**Protein levels in SARS-CoV-2-infected and mock-infected Vero E6 green monkey kidney cells over 24 hours**

Vero E6 cells, an African green monkey kidney line widely used to grow SARS-CoV-2, were infected at a multiplicity of infection of 1 and harvested 0, 6, 12 or 24 hours after a one-hour absorption, with mock-infected cells harvested at 0 and 24 hours. Whole-cell lysates were labelled with isobaric tags at the protein level and digested, and this portion was analysed without enrichment to follow total protein abundance. SARS-CoV-2 encodes two proteases, the main protease (nsp5) and the papain-like protease (nsp3), which process the viral polyproteins and can also cut host proteins. Vero cells cannot make type I interferon, so classical antiviral interferon responses are largely missing in this line.

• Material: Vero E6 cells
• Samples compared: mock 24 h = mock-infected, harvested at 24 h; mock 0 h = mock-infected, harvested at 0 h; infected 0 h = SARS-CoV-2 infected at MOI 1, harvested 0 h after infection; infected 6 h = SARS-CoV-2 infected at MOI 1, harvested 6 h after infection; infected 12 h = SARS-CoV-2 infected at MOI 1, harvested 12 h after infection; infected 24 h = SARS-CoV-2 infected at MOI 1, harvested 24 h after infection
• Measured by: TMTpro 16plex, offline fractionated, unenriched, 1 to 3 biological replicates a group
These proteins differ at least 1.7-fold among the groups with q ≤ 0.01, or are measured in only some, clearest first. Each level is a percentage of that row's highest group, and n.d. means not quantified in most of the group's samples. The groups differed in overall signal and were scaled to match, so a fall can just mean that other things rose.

• KIF18B Kinesin-like protein  mock 24 h = 10, mock 0 h = 74, infected 0 h = 69, infected 6 h = 100, infected 12 h = 93, infected 24 h = 80
• HMMR Hyaluronan mediated motility receptor  mock 24 h = 12, mock 0 h = 86, infected 0 h = 100, infected 6 h = 62, infected 12 h = 73, infected 24 h = 37
• ANLN Anillin actin binding protein  mock 24 h = 28, mock 0 h = 72, infected 0 h = 75, infected 6 h = 100, infected 12 h = 67, infected 24 h = 60
• CCNA2 Cyclin A2  mock 24 h = 17, mock 0 h = 87, infected 0 h = 77, infected 6 h = 100, infected 12 h = 77, infected 24 h = 52
• DTX3L Deltex E3 ubiquitin ligase 3L  mock 24 h = 100, mock 0 h = 20, infected 0 h = 14, infected 6 h = 23, infected 12 h = 9, infected 24 h = 14
• CKAP2 Cytoskeleton associated protein 2  mock 24 h = 25, mock 0 h = 71, infected 0 h = 62, infected 6 h = 100, infected 12 h = 63, infected 24 h = 57
• TPX2 TPX2 microtubule nucleation factor  mock 24 h = 20, mock 0 h = 99, infected 0 h = 100, infected 6 h = 70, infected 12 h = 80, infected 24 h = 38
• NUSAP1 Nucleolar and spindle associated protein 1  mock 24 h = 20, mock 0 h = 75, infected 0 h = 69, infected 6 h = 100, infected 12 h = 69, infected 24 h = 45
• PALM2-AKAP2 PALM2-AKAP2 fusion  mock 24 h = 30, mock 0 h = 96, infected 0 h = 100, infected 6 h = 69, infected 12 h = 74, infected 24 h = 66
• IQGAP3 IQ motif containing GTPase activating protein 3  mock 24 h = 100, mock 0 h = 22, infected 0 h = 23, infected 6 h = 49, infected 12 h = 44, infected 24 h = 72
• A0A0D9QXT3 Fibronectin type-III domain-containing protein  mock 24 h = 100, mock 0 h = 34, infected 0 h = 29, infected 6 h = 38, infected 12 h = 41, infected 24 h = 57
• TOP2A DNA topoisomerase 2  mock 24 h = 30, mock 0 h = 64, infected 0 h = 69, infected 6 h = 92, infected 12 h = 100, infected 24 h = 67
• CDC6 Cell division control protein  mock 24 h = 23, mock 0 h = 98, infected 0 h = 100, infected 6 h = 60, infected 12 h = 72, infected 24 h = 34
• RRM2 Ribonucleotide reductase regulatory subunit M2  mock 24 h = 22, mock 0 h = 98, infected 0 h = 100, infected 6 h = 60, infected 12 h = 59, infected 24 h = 33
• A0A0D9SB30 UBIQUITIN_CONJUGAT_2 domain-containing protein  mock 24 h = 32, mock 0 h = 79, infected 0 h = 81, infected 6 h = 100, infected 12 h = 86, infected 24 h = 57
• CCN1 Cellular communication network factor 1  mock 24 h = 30, mock 0 h = 100, infected 0 h = 94, infected 6 h = 89, infected 12 h = 54, infected 24 h = 82
• CDCA2 Cell division cycle associated 2  mock 24 h = 29, mock 0 h = 62, infected 0 h = 57, infected 6 h = 100, infected 12 h = 72, infected 24 h = 59
• ATAD2 ATPase family AAA domain containing 2  mock 24 h = 37, mock 0 h = 94, infected 0 h = 100, infected 6 h = 86, infected 12 h = 71, infected 24 h = 64
• CD151 Tetraspanin  mock 24 h = 100, mock 0 h = 28, infected 0 h = 26, infected 6 h = 32, infected 12 h = 39, infected 24 h = 40
• INCENP Inner centromere protein  mock 24 h = 27, mock 0 h = 89, infected 0 h = 77, infected 6 h = 93, infected 12 h = 100, infected 24 h = 67
• FAR1 Fatty acyl-CoA reductase  mock 24 h = 19, mock 0 h = 77, infected 0 h = 100, infected 6 h = 39, infected 12 h = 48, infected 24 h = 20
• UBE2H Ubiquitin conjugating enzyme E2 H  mock 24 h = 100, mock 0 h = 29, infected 0 h = 33, infected 6 h = 32, infected 12 h = 25, infected 24 h = 48
• BRPF1 Bromodomain and PHD finger containing 1  mock 24 h = 35, mock 0 h = 95, infected 0 h = 99, infected 6 h = 100, infected 12 h = 81, infected 24 h = 67
• PKN1 Protein kinase N1  mock 24 h = 100, mock 0 h = 30, infected 0 h = 36, infected 6 h = 41, infected 12 h = 29, infected 24 h = 57
• MRFAP1 Morf4 family associated protein 1  mock 24 h = 60, mock 0 h = 92, infected 0 h = 100, infected 6 h = 93, infected 12 h = 49, infected 24 h = 32
• KIF22 Kinesin-like protein  mock 24 h = 33, mock 0 h = 79, infected 0 h = 96, infected 6 h = 100, infected 12 h = 77, infected 24 h = 70
• BUB1 BUB1 mitotic checkpoint serine/threonine kinase  mock 24 h = 28, mock 0 h = 92, infected 0 h = 100, infected 6 h = 74, infected 12 h = 60, infected 24 h = 42
• MCM10 Minichromosome maintenance 10 replication initiation factor  mock 24 h = 35, mock 0 h = 100, infected 0 h = 85, infected 6 h = 72, infected 12 h = 50, infected 24 h = 47
• MKI67 Marker of proliferation Ki-67  mock 24 h = 35, mock 0 h = 64, infected 0 h = 63, infected 6 h = 79, infected 12 h = 100, infected 24 h = 66
• A0A0D9S920 SET nuclear proto-oncogene  mock 24 h = 89, mock 0 h = 23, infected 0 h = 37, infected 6 h = 61, infected 12 h = 40, infected 24 h = 100
• KIFC1 Kinesin-like protein  mock 24 h = 36, mock 0 h = 100, infected 0 h = 94, infected 6 h = 90, infected 12 h = 86, infected 24 h = 69
• RAI1 Retinoic acid induced 1  mock 24 h = 30, mock 0 h = 100, infected 0 h = 82, infected 6 h = 98, infected 12 h = 81, infected 24 h = 70
• PTK7 Protein tyrosine kinase 7 (inactive)  mock 24 h = 100, mock 0 h = 29, infected 0 h = 26, infected 6 h = 38, infected 12 h = 28, infected 24 h = 42
• CENPF Centromere protein F  mock 24 h = 25, mock 0 h = 95, infected 0 h = 96, infected 6 h = 100, infected 12 h = 89, infected 24 h = 68
• PCLAF PCNA-associated factor  mock 24 h = 28, mock 0 h = 100, infected 0 h = 84, infected 6 h = 72, infected 12 h = 52, infected 24 h = 36
• AKR1C3 Aldo-keto reductase family 1 member C3  mock 24 h = 100, mock 0 h = 40, infected 0 h = 38, infected 6 h = 47, infected 12 h = 47, infected 24 h = 53
• ESPL1 Extra spindle pole bodies like 1, separase  mock 24 h = 40, mock 0 h = 89, infected 0 h = 70, infected 6 h = 97, infected 12 h = 100, infected 24 h = 74
• TP53BP1 Tumor protein p53 binding protein 1  mock 24 h = 74, mock 0 h = 36, infected 0 h = 30, infected 6 h = 94, infected 12 h = 67, infected 24 h = 100
• RTL8C Retrotransposon Gag like 8C  mock 24 h = 67, mock 0 h = 81, infected 0 h = 100, infected 6 h = 58, infected 12 h = 55, infected 24 h = 35
• INHBA Inhibin subunit beta A  mock 24 h = 53, mock 0 h = 89, infected 0 h = 100, infected 6 h = 61, infected 12 h = 41, infected 24 h = 35
• CUEDC2 CUE domain containing 2  mock 24 h = 44, mock 0 h = 100, infected 0 h = 96, infected 6 h = 74, infected 12 h = 73, infected 24 h = 42
• TOPBP1 DNA topoisomerase II binding protein 1  mock 24 h = 46, mock 0 h = 86, infected 0 h = 93, infected 6 h = 98, infected 12 h = 100, infected 24 h = 79
• FPGS Folylpolyglutamate synthase  mock 24 h = 100, mock 0 h = 38, infected 0 h = 38, infected 6 h = 44, infected 12 h = 31, infected 24 h = 48
• PLK1 Serine/threonine-protein kinase PLK  mock 24 h = 38, mock 0 h = 72, infected 0 h = 62, infected 6 h = 100, infected 12 h = 59, infected 24 h = 56
• UBXN1 UBX domain protein 1  mock 24 h = 100, mock 0 h = 44, infected 0 h = 38, infected 6 h = 55, infected 12 h = 50, infected 24 h = 67
• APOE Apolipoprotein E  mock 24 h = 100, mock 0 h = 47, infected 0 h = 49, infected 6 h = 58, infected 12 h = 39, infected 24 h = 42
• CTSD Cathepsin D  mock 24 h = 100, mock 0 h = 83, infected 0 h = 93, infected 6 h = 83, infected 12 h = 70, infected 24 h = 42
• LGMN Legumain  mock 24 h = 100, mock 0 h = 56, infected 0 h = 59, infected 6 h = 63, infected 12 h = 36, infected 24 h = 38
• VRK1 VRK serine/threonine kinase 1  mock 24 h = 31, mock 0 h = 91, infected 0 h = 65, infected 6 h = 90, infected 12 h = 79, infected 24 h = 100
• ACAA1 Acetyl-CoA acyltransferase 1  mock 24 h = 100, mock 0 h = 36, infected 0 h = 34, infected 6 h = 52, infected 12 h = 43, infected 24 h = 66
• HACL1 2-hydroxyacyl-CoA lyase 1  mock 24 h = 100, mock 0 h = 50, infected 0 h = 46, infected 6 h = 62, infected 12 h = 63, infected 24 h = 78
• KIF11 Kinesin family member 11  mock 24 h = 41, mock 0 h = 87, infected 0 h = 96, infected 6 h = 100, infected 12 h = 86, infected 24 h = 69
• ERBB2 Receptor protein-tyrosine kinase  mock 24 h = 100, mock 0 h = 40, infected 0 h = 42, infected 6 h = 61, infected 12 h = 48, infected 24 h = 64
• UNG Uracil-DNA glycosylase  mock 24 h = 35, mock 0 h = 80, infected 0 h = 100, infected 6 h = 48, infected 12 h = 58, infected 24 h = 39
• SPDL1 Protein Spindly  mock 24 h = 51, mock 0 h = 98, infected 0 h = 100, infected 6 h = 88, infected 12 h = 71, infected 24 h = 63
• CDH6 Cadherin 6  mock 24 h = 100, mock 0 h = 41, infected 0 h = 37, infected 6 h = 77, infected 12 h = 47, infected 24 h = 60
• CD99L2 CD99 molecule like 2  mock 24 h = 100, mock 0 h = 38, infected 0 h = 37, infected 6 h = 43, infected 12 h = 37, infected 24 h = 57
• DDX18 RNA helicase  mock 24 h = 49, mock 0 h = 99, infected 0 h = 95, infected 6 h = 92, infected 12 h = 100, infected 24 h = 84
• HSD17B8 Hydroxysteroid 17-beta dehydrogenase 8  mock 24 h = 100, mock 0 h = 36, infected 0 h = 37, infected 6 h = 50, infected 12 h = 39, infected 24 h = 62
• A0A0D9SBZ2 Mitochondrial import inner membrane translocase subunit TIM17  mock 24 h = 53, mock 0 h = 88, infected 0 h = 95, infected 6 h = 100, infected 12 h = 66, infected 24 h = 40
• A0A0D9RA19 Aldo_ket_red domain-containing protein  mock 24 h = 100, mock 0 h = 52, infected 0 h = 48, infected 6 h = 42, infected 12 h = 43, infected 24 h = 40
• SAT2 Spermidine/spermine N1-acetyltransferase family member 2  mock 24 h = 100, mock 0 h = 41, infected 0 h = 40, infected 6 h = 48, infected 12 h = 43, infected 24 h = 58
• STAMBP STAM binding protein  mock 24 h = 62, mock 0 h = 44, infected 0 h = 41, infected 6 h = 50, infected 12 h = 62, infected 24 h = 100
• HSD17B2 Hydroxysteroid 17-beta dehydrogenase 2  mock 24 h = 100, mock 0 h = 49, infected 0 h = 47, infected 6 h = 55, infected 12 h = 66, infected 24 h = 82
• AKAP12 A-kinase anchoring protein 12  mock 24 h = 100, mock 0 h = 48, infected 0 h = 53, infected 6 h = 54, infected 12 h = 45, infected 24 h = 77
• MCL1 MCL1 apoptosis regulator, BCL2 family member  mock 24 h = 42, mock 0 h = 91, infected 0 h = 100, infected 6 h = 68, infected 12 h = 53, infected 24 h = 43
• SPAG5 Sperm associated antigen 5  mock 24 h = 45, mock 0 h = 69, infected 0 h = 83, infected 6 h = 100, infected 12 h = 88, infected 24 h = 93
• HMOX1 Heme oxygenase 1  mock 24 h = 100, mock 0 h = 84, infected 0 h = 73, infected 6 h = 94, infected 12 h = 72, infected 24 h = 47
• CDK5RAP2 CDK5 regulatory subunit associated protein 2  mock 24 h = 45, mock 0 h = 75, infected 0 h = 100, infected 6 h = 88, infected 12 h = 95, infected 24 h = 76
• PSMB10 Proteasome subunit beta  mock 24 h = 68, mock 0 h = 89, infected 0 h = 100, infected 6 h = 62, infected 12 h = 72, infected 24 h = 45
• NIFK Nucleolar protein interacting with the FHA domain of MKI67  mock 24 h = 51, mock 0 h = 100, infected 0 h = 92, infected 6 h = 83, infected 12 h = 86, infected 24 h = 69
• NOL10 Nucleolar protein 10  mock 24 h = 53, mock 0 h = 97, infected 0 h = 100, infected 6 h = 94, infected 12 h = 97, infected 24 h = 98
• TSPYL1 TSPY like 1  mock 24 h = 62, mock 0 h = 93, infected 0 h = 85, infected 6 h = 100, infected 12 h = 62, infected 24 h = 43
• PTPN13 Protein tyrosine phosphatase non-receptor type 13  mock 24 h = 100, mock 0 h = 49, infected 0 h = 45, infected 6 h = 63, infected 12 h = 51, infected 24 h = 59
• PIPOX Pipecolic acid and sarcosine oxidase  mock 24 h = 100, mock 0 h = 49, infected 0 h = 45, infected 6 h = 55, infected 12 h = 48, infected 24 h = 65
• PPP2R5D Serine/threonine-protein phosphatase 2A 56 kDa regulatory subunit  mock 24 h = 100, mock 0 h = 56, infected 0 h = 43, infected 6 h = 65, infected 12 h = 53, infected 24 h = 73
• GOT1 Aspartate aminotransferase  mock 24 h = 100, mock 0 h = 45, infected 0 h = 44, infected 6 h = 55, infected 12 h = 49, infected 24 h = 76
• GNL2 Nucleolar GTP-binding protein 2  mock 24 h = 56, mock 0 h = 97, infected 0 h = 100, infected 6 h = 92, infected 12 h = 88, infected 24 h = 85
• RTL1 Retrotransposon Gag like 1  mock 24 h = 100, mock 0 h = 52, infected 0 h = 48, infected 6 h = 66, infected 12 h = 59, infected 24 h = 72
• SMTN Smoothelin  mock 24 h = 48, mock 0 h = 100, infected 0 h = 99, infected 6 h = 98, infected 12 h = 79, infected 24 h = 85
• ADGRG1 Adhesion G protein-coupled receptor G1  mock 24 h = 100, mock 0 h = 55, infected 0 h = 57, infected 6 h = 56, infected 12 h = 53, infected 24 h = 54
• GUK1 Guanylate kinase 1  mock 24 h = 100, mock 0 h = 48, infected 0 h = 50, infected 6 h = 51, infected 12 h = 51, infected 24 h = 60
• PHPT1 Phosphohistidine phosphatase 1  mock 24 h = 100, mock 0 h = 57, infected 0 h = 54, infected 6 h = 62, infected 12 h = 55, infected 24 h = 62
• DDX56 DEAD-box helicase 56  mock 24 h = 51, mock 0 h = 100, infected 0 h = 95, infected 6 h = 73, infected 12 h = 76, infected 24 h = 56
• VCAN Versican  mock 24 h = 82, mock 0 h = 50, infected 0 h = 56, infected 6 h = 73, infected 12 h = 66, infected 24 h = 100
• BPHL Biphenyl hydrolase like  mock 24 h = 100, mock 0 h = 55, infected 0 h = 53, infected 6 h = 56, infected 12 h = 48, infected 24 h = 58
• BARD1 BRCA1 associated RING domain 1  mock 24 h = 49, mock 0 h = 100, infected 0 h = 93, infected 6 h = 88, infected 12 h = 82, infected 24 h = 71
• PIR Pirin  mock 24 h = 100, mock 0 h = 52, infected 0 h = 54, infected 6 h = 52, infected 12 h = 54, infected 24 h = 76
• SESN2 Sestrin 2  mock 24 h = 100, mock 0 h = 67, infected 0 h = 68, infected 6 h = 70, infected 12 h = 50, infected 24 h = 63
• PDK2 Protein-serine/threonine kinase  mock 24 h = 100, mock 0 h = 52, infected 0 h = 59, infected 6 h = 63, infected 12 h = 53, infected 24 h = 60
• CWC25 CWC25 spliceosome associated protein homolog  mock 24 h = 52, mock 0 h = 82, infected 0 h = 83, infected 6 h = 100, infected 12 h = 74, infected 24 h = 67
• ST3GAL1 ST3 beta-galactoside alpha-2,3-sialyltransferase 1  mock 24 h = 53, mock 0 h = 100, infected 0 h = 100, infected 6 h = 95, infected 12 h = 72, infected 24 h = 59
• HINT1 Histidine triad nucleotide binding protein 1  mock 24 h = 100, mock 0 h = 57, infected 0 h = 54, infected 6 h = 65, infected 12 h = 59, infected 24 h = 69
• GTPBP4 Nucleolar GTP-binding protein 1  mock 24 h = 55, mock 0 h = 100, infected 0 h = 99, infected 6 h = 80, infected 12 h = 100, infected 24 h = 78
• AGRN Agrin  mock 24 h = 100, mock 0 h = 63, infected 0 h = 64, infected 6 h = 67, infected 12 h = 62, infected 24 h = 56
• A0A0D9S3H8 Heterogeneous nuclear ribonucleoprotein A/B  mock 24 h = 55, mock 0 h = 100, infected 0 h = 100, infected 6 h = 89, infected 12 h = 91, infected 24 h = 76
• KLC2 Kinesin light chain 2  mock 24 h = 89, mock 0 h = 100, infected 0 h = 93, infected 6 h = 83, infected 12 h = 78, infected 24 h = 54
• ANXA7 Annexin  mock 24 h = 100, mock 0 h = 58, infected 0 h = 57, infected 6 h = 63, infected 12 h = 54, infected 24 h = 67
• EZR Ezrin  mock 24 h = 100, mock 0 h = 56, infected 0 h = 60, infected 6 h = 76, infected 12 h = 66, infected 24 h = 72
• A0A0D9SA58 Phosphoglycerate mutase  mock 24 h = 100, mock 0 h = 55, infected 0 h = 57, infected 6 h = 58, infected 12 h = 59, infected 24 h = 62
• FYTTD1 Forty-two-three domain containing 1  mock 24 h = 54, mock 0 h = 100, infected 0 h = 87, infected 6 h = 94, infected 12 h = 80, infected 24 h = 80
• ANXA6 Annexin  mock 24 h = 100, mock 0 h = 55, infected 0 h = 58, infected 6 h = 64, infected 12 h = 57, infected 24 h = 71
• ZFP36L1 ZFP36 ring finger protein like 1  mock 24 h = 100, mock 0 h = 78, infected 0 h = 85, infected 6 h = 55, infected 12 h = 73, infected 24 h = 55
• SMYD5 SMYD family member 5  mock 24 h = 100, mock 0 h = 60, infected 0 h = 55, infected 6 h = 75, infected 12 h = 65, infected 24 h = 77
• A0A0D9SBL4 S10_plectin domain-containing protein  mock 24 h = 56, mock 0 h = 92, infected 0 h = 100, infected 6 h = 74, infected 12 h = 92, infected 24 h = 70
• ELOVL5 Elongation of very long chain fatty acids protein 5  mock 24 h = 100, mock 0 h = 57, infected 0 h = 64, infected 6 h = 74, infected 12 h = 72, infected 24 h = 87

Many of the most variable proteins are mitotic and DNA replication factors such as KIF18B, CCNA2, TPX2, CDC6, RRM2, TOP2A and MKI67, and they sit lowest in the 24 h mock-infected cells. This may reflect slower proliferation as uninfected cultures grow denser. A smaller set, including DTX3L, IQGAP3, CD151 and ERBB2, instead peaks in the 24 h mock cells.